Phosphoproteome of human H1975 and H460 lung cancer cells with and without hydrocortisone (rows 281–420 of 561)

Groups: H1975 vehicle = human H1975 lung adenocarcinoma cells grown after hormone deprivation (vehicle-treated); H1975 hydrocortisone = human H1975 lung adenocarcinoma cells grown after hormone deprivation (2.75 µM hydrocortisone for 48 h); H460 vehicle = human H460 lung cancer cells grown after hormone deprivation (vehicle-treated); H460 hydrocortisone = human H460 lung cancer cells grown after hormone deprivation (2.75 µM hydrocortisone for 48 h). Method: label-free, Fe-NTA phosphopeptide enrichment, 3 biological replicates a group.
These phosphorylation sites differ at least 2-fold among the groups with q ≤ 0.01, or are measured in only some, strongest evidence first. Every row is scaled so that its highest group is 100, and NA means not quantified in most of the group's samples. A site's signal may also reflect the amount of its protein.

PHF2 S655 [O75151] — H1975 vehicle = 100, H1975 hydrocortisone = 98, H460 vehicle = 23, H460 hydrocortisone = 19
GATAD2B S122 [Q8WXI9] — H1975 vehicle = 34, H1975 hydrocortisone = 15, H460 vehicle = 100, H460 hydrocortisone = 61
SIPA1L1 S1585 [O43166] — H1975 vehicle = 100, H1975 hydrocortisone = 72, H460 vehicle = 18, H460 hydrocortisone = 25
GUCY1A1 S58 [Q02108] — H1975 vehicle = 87, H1975 hydrocortisone = 100, H460 vehicle = NA, H460 hydrocortisone = 22
DCTN2 T198 [Q13561] — H1975 vehicle = 100, H1975 hydrocortisone = 95, H460 vehicle = 18, H460 hydrocortisone = 33
ANKIB1 S737 [Q9P2G1] — H1975 vehicle = 100, H1975 hydrocortisone = 80, H460 vehicle = 25, H460 hydrocortisone = 24
WDR62 S1228 [O43379] — H1975 vehicle = 25, H1975 hydrocortisone = 23, H460 vehicle = 72, H460 hydrocortisone = 100
ERBIN S602 and/or S603 [Q96RT1] — H1975 vehicle = 100, H1975 hydrocortisone = 72, H460 vehicle = 20, H460 hydrocortisone = 34
VIM S419 [P08670] — H1975 vehicle = 100, H1975 hydrocortisone = 83, H460 vehicle = NA, H460 hydrocortisone = 15
EHD1 S456 [Q9H4M9] — H1975 vehicle = 100, H1975 hydrocortisone = 89, H460 vehicle = 34, H460 hydrocortisone = 22
MAP1B S614 [P46821] — H1975 vehicle = 29, H1975 hydrocortisone = 20, H460 vehicle = 100, H460 hydrocortisone = 96
PAK2 T169 [Q13177] — H1975 vehicle = 81, H1975 hydrocortisone = 100, H460 vehicle = 27, H460 hydrocortisone = 23
MEPCE T291 [Q7L2J0] — H1975 vehicle = 63, H1975 hydrocortisone = 100, H460 vehicle = 29, H460 hydrocortisone = 20
DYNC1LI1 S421 [Q9Y6G9] — H1975 vehicle = 100, H1975 hydrocortisone = 92, H460 vehicle = 25, H460 hydrocortisone = 34
KAT7 S124 [O95251] — H1975 vehicle = 25, H1975 hydrocortisone = 21, H460 vehicle = 85, H460 hydrocortisone = 100
PDE12 S220 [Q6L8Q7] — H1975 vehicle = 100, H1975 hydrocortisone = 96, H460 vehicle = NA, H460 hydrocortisone = 16
SPATS2L S455 [Q9NUQ6] — H1975 vehicle = 100, H1975 hydrocortisone = 100, H460 vehicle = 22, H460 hydrocortisone = NA
SLC9A1 S703 [P19634] — H1975 vehicle = 22, H1975 hydrocortisone = 19, H460 vehicle = 100, H460 hydrocortisone = 58
SET S7 [Q01105] — H1975 vehicle = 21, H1975 hydrocortisone = 25, H460 vehicle = 100, H460 hydrocortisone = 78
MAP1B T1788 [P46821] — H1975 vehicle = 24, H1975 hydrocortisone = 16, H460 vehicle = 100, H460 hydrocortisone = 96
PAK4 S181 [O96013] — H1975 vehicle = 100, H1975 hydrocortisone = 80, H460 vehicle = 24, H460 hydrocortisone = 25
EMD S171 [P50402] — H1975 vehicle = 100, H1975 hydrocortisone = 99, H460 vehicle = 26, H460 hydrocortisone = 27
IGF2BP2 S162 [Q9Y6M1] — H1975 vehicle = 90, H1975 hydrocortisone = 100, H460 vehicle = NA, H460 hydrocortisone = 22
VCPIP1 S768 [Q96JH7] — H1975 vehicle = 100, H1975 hydrocortisone = 92, H460 vehicle = 22, H460 hydrocortisone = 30
MAP1B S541 [P46821] — H1975 vehicle = 23, H1975 hydrocortisone = 20, H460 vehicle = 100, H460 hydrocortisone = 90
NASP T477 [P49321] — H1975 vehicle = 39, H1975 hydrocortisone = 17, H460 vehicle = 100, H460 hydrocortisone = 72
CEP170 S359 [Q5SW79] — H1975 vehicle = 43, H1975 hydrocortisone = 21, H460 vehicle = 100, H460 hydrocortisone = 90
RB1 T373 [P06400] — H1975 vehicle = 22, H1975 hydrocortisone = 26, H460 vehicle = 55, H460 hydrocortisone = 100
PELP1 S1043 [Q8IZL8] — H1975 vehicle = 26, H1975 hydrocortisone = 21, H460 vehicle = 100, H460 hydrocortisone = 87
SYAP1 S269 [Q96A49] — H1975 vehicle = 100, H1975 hydrocortisone = 90, H460 vehicle = 21, H460 hydrocortisone = 38
NUP153 S334 [P49790] — H1975 vehicle = 24, H1975 hydrocortisone = 26, H460 vehicle = 100, H460 hydrocortisone = 73
JUN S73 [P05412] — H1975 vehicle = 100, H1975 hydrocortisone = 52, H460 vehicle = 24, H460 hydrocortisone = NA
RIF1 S1579 [Q5UIP0] — H1975 vehicle = 25, H1975 hydrocortisone = 26, H460 vehicle = 100, H460 hydrocortisone = 86
RNF25 S450 [Q96BH1] — H1975 vehicle = 100, H1975 hydrocortisone = 75, H460 vehicle = 18, H460 hydrocortisone = NA
LIMA1 S490 [Q9UHB6] — H1975 vehicle = 100, H1975 hydrocortisone = 71, H460 vehicle = 22, H460 hydrocortisone = 24
CFL1 S3 [P23528] — H1975 vehicle = 100, H1975 hydrocortisone = 54, H460 vehicle = 21, H460 hydrocortisone = 19
MICAL3 S1310 [Q7RTP6] — H1975 vehicle = 100, H1975 hydrocortisone = 98, H460 vehicle = 28, H460 hydrocortisone = 27
SH2D3A T216 [Q9BRG2] — H1975 vehicle = 100, H1975 hydrocortisone = 21, H460 vehicle = NA, H460 hydrocortisone = NA
MICAL3 S1143 [Q7RTP6] — H1975 vehicle = 77, H1975 hydrocortisone = 100, H460 vehicle = 17, H460 hydrocortisone = 21
UBE2J1 S266 [Q9Y385] — H1975 vehicle = 100, H1975 hydrocortisone = 85, H460 vehicle = 19, H460 hydrocortisone = 25
BCL2L13 S420 [Q9BXK5] — H1975 vehicle = 100, H1975 hydrocortisone = 89, H460 vehicle = 19, H460 hydrocortisone = 39
NUCKS1 S113 [Q9H1E3] — H1975 vehicle = 19, H1975 hydrocortisone = NA, H460 vehicle = 100, H460 hydrocortisone = 73
PROSER2 S311 [Q86WR7] — H1975 vehicle = 56, H1975 hydrocortisone = 100, H460 vehicle = 19, H460 hydrocortisone = 22
SCRIB S1486 [Q14160] — H1975 vehicle = 43, H1975 hydrocortisone = 27, H460 vehicle = 100, H460 hydrocortisone = 75
TJP1 S353 [Q07157] — H1975 vehicle = 91, H1975 hydrocortisone = 100, H460 vehicle = NA, H460 hydrocortisone = 21
PHLDB2 T574 [Q86SQ0] — H1975 vehicle = 100, H1975 hydrocortisone = 86, H460 vehicle = NA, H460 hydrocortisone = 23
TJP2 S1159 [Q9UDY2] — H1975 vehicle = 100, H1975 hydrocortisone = 73, H460 vehicle = 34, H460 hydrocortisone = 28
SP100 S157 [P23497] — H1975 vehicle = 100, H1975 hydrocortisone = 94, H460 vehicle = 28, H460 hydrocortisone = 32
ABLIM3 S493 [O94929] — H1975 vehicle = 17, H1975 hydrocortisone = 100, H460 vehicle = NA, H460 hydrocortisone = NA
ZNF106 S1328 [Q9H2Y7] — H1975 vehicle = 20, H1975 hydrocortisone = 38, H460 vehicle = 100, H460 hydrocortisone = 93
KDM2A S718 [Q9Y2K7] — H1975 vehicle = 78, H1975 hydrocortisone = 100, H460 vehicle = 27, H460 hydrocortisone = 18
PABIR2 S50 [Q7Z309] — H1975 vehicle = 92, H1975 hydrocortisone = 100, H460 vehicle = 30, H460 hydrocortisone = 28
GPATCH8 S1107 [Q9UKJ3] — H1975 vehicle = 20, H1975 hydrocortisone = 30, H460 vehicle = 100, H460 hydrocortisone = 74
MTMR3 S647 [Q13615] — H1975 vehicle = 79, H1975 hydrocortisone = 100, H460 vehicle = 23, H460 hydrocortisone = 20
SCAMP3 S32 [O14828] — H1975 vehicle = 100, H1975 hydrocortisone = 70, H460 vehicle = NA, H460 hydrocortisone = 21
HUWE1 S3919 [Q7Z6Z7] — H1975 vehicle = 72, H1975 hydrocortisone = 100, H460 vehicle = 25, H460 hydrocortisone = 33
ACACA S80 [Q13085] — H1975 vehicle = 100, H1975 hydrocortisone = 99, H460 vehicle = 26, H460 hydrocortisone = 23
ARHGAP17 S575 [Q68EM7] — H1975 vehicle = 88, H1975 hydrocortisone = 100, H460 vehicle = 29, H460 hydrocortisone = 42
CHMP2B S199 [Q9UQN3] — H1975 vehicle = 100, H1975 hydrocortisone = 87, H460 vehicle = 25, H460 hydrocortisone = 24
TNRC18 S1127 [O15417] — H1975 vehicle = 24, H1975 hydrocortisone = 27, H460 vehicle = 88, H460 hydrocortisone = 100
NF2 S518 [P35240] — H1975 vehicle = 77, H1975 hydrocortisone = 100, H460 vehicle = 28, H460 hydrocortisone = 26
PTPN12 T519 [Q05209] — H1975 vehicle = 73, H1975 hydrocortisone = 100, H460 vehicle = 18, H460 hydrocortisone = NA
RIF1 S2172 [Q5UIP0] — H1975 vehicle = 30, H1975 hydrocortisone = 26, H460 vehicle = 100, H460 hydrocortisone = 79
CHD7 S2559 [Q9P2D1] — H1975 vehicle = 27, H1975 hydrocortisone = 33, H460 vehicle = 100, H460 hydrocortisone = 81
C2orf49 S193 [Q9BVC5] — H1975 vehicle = 96, H1975 hydrocortisone = 100, H460 vehicle = 24, H460 hydrocortisone = NA
SFSWAP S283 [Q12872] — H1975 vehicle = 100, H1975 hydrocortisone = 69, H460 vehicle = 26, H460 hydrocortisone = 24
YAP1 S105 [P46937] — H1975 vehicle = 89, H1975 hydrocortisone = 100, H460 vehicle = 21, H460 hydrocortisone = NA
NCL S28 [P19338] — H1975 vehicle = 24, H1975 hydrocortisone = 21, H460 vehicle = 100, H460 hydrocortisone = 76
FAM83H S523 [Q6ZRV2] — H1975 vehicle = 100, H1975 hydrocortisone = 73, H460 vehicle = 21, H460 hydrocortisone = 33
SF3B2 S307 [Q13435] — H1975 vehicle = 100, H1975 hydrocortisone = 80, H460 vehicle = 28, H460 hydrocortisone = 35
VGLL4 S274 [Q14135] — H1975 vehicle = 100, H1975 hydrocortisone = 74, H460 vehicle = 23, H460 hydrocortisone = NA
SP100 S18 [P23497] — H1975 vehicle = 100, H1975 hydrocortisone = 88, H460 vehicle = 29, H460 hydrocortisone = 34
NUP98 S888 [P52948] — H1975 vehicle = 32, H1975 hydrocortisone = 27, H460 vehicle = 100, H460 hydrocortisone = 90
ABLIM1 S367 [O14639] — H1975 vehicle = 100, H1975 hydrocortisone = 97, H460 vehicle = 23, H460 hydrocortisone = 20
MAP1B S1400 [P46821] — H1975 vehicle = 32, H1975 hydrocortisone = 25, H460 vehicle = 100, H460 hydrocortisone = 89
MKI67 S2708 [P46013] — H1975 vehicle = 26, H1975 hydrocortisone = 32, H460 vehicle = 100, H460 hydrocortisone = 100
PTPN12 S571 [Q05209] — H1975 vehicle = 25, H1975 hydrocortisone = 25, H460 vehicle = 40, H460 hydrocortisone = 100
TOM1 S462 [O60784] — H1975 vehicle = 100, H1975 hydrocortisone = 63, H460 vehicle = 24, H460 hydrocortisone = 28
SYNM S429 [O15061] — H1975 vehicle = 23, H1975 hydrocortisone = NA, H460 vehicle = 100, H460 hydrocortisone = 91
LIMCH1 S169 [Q9UPQ0] — H1975 vehicle = 20, H1975 hydrocortisone = NA, H460 vehicle = 100, H460 hydrocortisone = 87
SH3GL1 S288 [Q99961] — H1975 vehicle = 100, H1975 hydrocortisone = 99, H460 vehicle = 25, H460 hydrocortisone = 29
PKP3 S313 [Q9Y446] — H1975 vehicle = 82, H1975 hydrocortisone = 100, H460 vehicle = 28, H460 hydrocortisone = 29
FLNA T2336 [P21333] — H1975 vehicle = 100, H1975 hydrocortisone = 98, H460 vehicle = 37, H460 hydrocortisone = 23
MAP1B S1965 [P46821] — H1975 vehicle = 36, H1975 hydrocortisone = 27, H460 vehicle = 100, H460 hydrocortisone = 80
ARHGEF2 S163 [Q92974] — H1975 vehicle = 29, H1975 hydrocortisone = 29, H460 vehicle = 100, H460 hydrocortisone = 95
GAB1 S419 [Q13480] — H1975 vehicle = 100, H1975 hydrocortisone = 84, H460 vehicle = NA, H460 hydrocortisone = 23
THRAP3 S575 [Q9Y2W1] — H1975 vehicle = 21, H1975 hydrocortisone = 25, H460 vehicle = 100, H460 hydrocortisone = 80
KAT7 T128 [O95251] — H1975 vehicle = 27, H1975 hydrocortisone = 22, H460 vehicle = 90, H460 hydrocortisone = 100
MACIR S25 [Q96GV9] — H1975 vehicle = 32, H1975 hydrocortisone = 29, H460 vehicle = 100, H460 hydrocortisone = 79
ZNF280C S80 [Q8ND82] — H1975 vehicle = 23, H1975 hydrocortisone = 31, H460 vehicle = 100, H460 hydrocortisone = 56
NCL S206 [P19338] — H1975 vehicle = 25, H1975 hydrocortisone = 30, H460 vehicle = 100, H460 hydrocortisone = 84
IRS2 S1149 [Q9Y4H2] — H1975 vehicle = NA, H1975 hydrocortisone = 21, H460 vehicle = 65, H460 hydrocortisone = 100
RSF1 S397 [Q96T23] — H1975 vehicle = 100, H1975 hydrocortisone = 76, H460 vehicle = 43, H460 hydrocortisone = 27
IRS2 S594 [Q9Y4H2] — H1975 vehicle = NA, H1975 hydrocortisone = 26, H460 vehicle = 46, H460 hydrocortisone = 100
MAK16 S197 [Q9BXY0] — H1975 vehicle = 21, H1975 hydrocortisone = 24, H460 vehicle = 100, H460 hydrocortisone = 63
H1-2 S2 [P16403] — H1975 vehicle = 37, H1975 hydrocortisone = 24, H460 vehicle = 100, H460 hydrocortisone = 92
NCL S34 [P19338] — H1975 vehicle = 26, H1975 hydrocortisone = 22, H460 vehicle = 100, H460 hydrocortisone = 82
RAD50 T690 [Q92878] — H1975 vehicle = 54, H1975 hydrocortisone = 100, H460 vehicle = 24, H460 hydrocortisone = NA
ITPRID2 S92 [P28290] — H1975 vehicle = 37, H1975 hydrocortisone = 23, H460 vehicle = 100, H460 hydrocortisone = 57
LASP1 S146 [Q14847] — H1975 vehicle = 100, H1975 hydrocortisone = 95, H460 vehicle = 31, H460 hydrocortisone = 29
CDC5L T385 [Q99459] — H1975 vehicle = 21, H1975 hydrocortisone = 30, H460 vehicle = 100, H460 hydrocortisone = 83
MAP4K4 S631 [O95819] — H1975 vehicle = 97, H1975 hydrocortisone = 100, H460 vehicle = 26, H460 hydrocortisone = 28
MICAL3 S1704 [Q7RTP6] — H1975 vehicle = 94, H1975 hydrocortisone = 100, H460 vehicle = 30, H460 hydrocortisone = 30
SZRD1 S107 [Q7Z422] — H1975 vehicle = 72, H1975 hydrocortisone = 100, H460 vehicle = 27, H460 hydrocortisone = 26
CBX3 S95 [Q13185] — H1975 vehicle = 78, H1975 hydrocortisone = 100, H460 vehicle = 34, H460 hydrocortisone = 23
SIPA1L1 S1528 [O43166] — H1975 vehicle = 88, H1975 hydrocortisone = 100, H460 vehicle = 23, H460 hydrocortisone = 28
CCNL2 S330 [Q96S94] — H1975 vehicle = 24, H1975 hydrocortisone = 28, H460 vehicle = 100, H460 hydrocortisone = 78
AHNAK S5641 [Q09666] — H1975 vehicle = 47, H1975 hydrocortisone = 100, H460 vehicle = 23, H460 hydrocortisone = 22
NES S768 [P48681] — H1975 vehicle = 100, H1975 hydrocortisone = 92, H460 vehicle = 41, H460 hydrocortisone = 22
MYO18A S1970 [Q92614] — H1975 vehicle = 100, H1975 hydrocortisone = 66, H460 vehicle = 23, H460 hydrocortisone = 28
UTP20 S788 [O75691] — H1975 vehicle = 22, H1975 hydrocortisone = 27, H460 vehicle = 96, H460 hydrocortisone = 100
FKBP5 S13 [Q13451] — H1975 vehicle = 23, H1975 hydrocortisone = 86, H460 vehicle = 25, H460 hydrocortisone = 100
IRF2BP2 S240 [Q7Z5L9] — H1975 vehicle = 76, H1975 hydrocortisone = 100, H460 vehicle = 36, H460 hydrocortisone = 29
ANKS1A S663 [Q92625] — H1975 vehicle = 95, H1975 hydrocortisone = 100, H460 vehicle = 28, H460 hydrocortisone = 41
IQSEC1 S89 [Q6DN90] — H1975 vehicle = 100, H1975 hydrocortisone = 100, H460 vehicle = 24, H460 hydrocortisone = 41
PDS5A S1305 [Q29RF7] — H1975 vehicle = 35, H1975 hydrocortisone = 31, H460 vehicle = 100, H460 hydrocortisone = 88
LAMTOR1 S27 [Q6IAA8] — H1975 vehicle = 88, H1975 hydrocortisone = 100, H460 vehicle = 31, H460 hydrocortisone = 35
MAP2 S1653 [P11137] — H1975 vehicle = NA, H1975 hydrocortisone = 23, H460 vehicle = 60, H460 hydrocortisone = 100
KPNA2 S62 [P52292] — H1975 vehicle = 92, H1975 hydrocortisone = 100, H460 vehicle = 22, H460 hydrocortisone = 27
NSFL1C S140 [Q9UNZ2] — H1975 vehicle = 100, H1975 hydrocortisone = 95, H460 vehicle = 23, H460 hydrocortisone = 26
MRTFB S921 [Q9ULH7] — H1975 vehicle = 86, H1975 hydrocortisone = 100, H460 vehicle = 22, H460 hydrocortisone = NA
USP36 S742 [Q9P275] — H1975 vehicle = 28, H1975 hydrocortisone = 27, H460 vehicle = 100, H460 hydrocortisone = 72
AJUBA S263 [Q96IF1] — H1975 vehicle = 100, H1975 hydrocortisone = 72, H460 vehicle = 22, H460 hydrocortisone = 36
ZNF217 S593 [O75362] — H1975 vehicle = 92, H1975 hydrocortisone = 100, H460 vehicle = 28, H460 hydrocortisone = NA
BRCA1 S114 [P38398] — H1975 vehicle = 99, H1975 hydrocortisone = 100, H460 vehicle = 36, H460 hydrocortisone = 24
PPIP5K2 S1108 [O43314] — H1975 vehicle = 100, H1975 hydrocortisone = 100, H460 vehicle = 28, H460 hydrocortisone = 39
SPAG9 T292 [O60271] — H1975 vehicle = 100, H1975 hydrocortisone = 73, H460 vehicle = 24, H460 hydrocortisone = NA
DBNL S232 [Q9UJU6] — H1975 vehicle = 98, H1975 hydrocortisone = 100, H460 vehicle = NA, H460 hydrocortisone = 22
NPM1 S70 [P06748] — H1975 vehicle = 25, H1975 hydrocortisone = 31, H460 vehicle = 89, H460 hydrocortisone = 100
POLR3E S503 [Q9NVU0] — H1975 vehicle = 22, H1975 hydrocortisone = 50, H460 vehicle = 97, H460 hydrocortisone = 100
PPP1R10 S545 [Q96QC0] — H1975 vehicle = 25, H1975 hydrocortisone = 23, H460 vehicle = 75, H460 hydrocortisone = 100
SCRIB S504 [Q14160] — H1975 vehicle = 35, H1975 hydrocortisone = 28, H460 vehicle = 100, H460 hydrocortisone = 94
ANLN S323 [Q9NQW6] — H1975 vehicle = 100, H1975 hydrocortisone = 98, H460 vehicle = 44, H460 hydrocortisone = 26
PPP6R1 S759 [Q9UPN7] — H1975 vehicle = 100, H1975 hydrocortisone = 78, H460 vehicle = 25, H460 hydrocortisone = 34
DDX54 S39 and/or S41 [Q8TDD1] — H1975 vehicle = 25, H1975 hydrocortisone = 35, H460 vehicle = 86, H460 hydrocortisone = 100
SH3KBP1 S230 [Q96B97] — H1975 vehicle = 100, H1975 hydrocortisone = 88, H460 vehicle = 33, H460 hydrocortisone = 32
MAP1B S1260 [P46821] — H1975 vehicle = 25, H1975 hydrocortisone = NA, H460 vehicle = 100, H460 hydrocortisone = 62
MYH10 S1956 [P35580] — H1975 vehicle = 92, H1975 hydrocortisone = 100, H460 vehicle = 26, H460 hydrocortisone = 26
GATAD2B T120 [Q8WXI9] — H1975 vehicle = 39, H1975 hydrocortisone = 24, H460 vehicle = 100, H460 hydrocortisone = 87
CSNK2B S209 [P67870] — H1975 vehicle = 93, H1975 hydrocortisone = 100, H460 vehicle = 27, H460 hydrocortisone = 28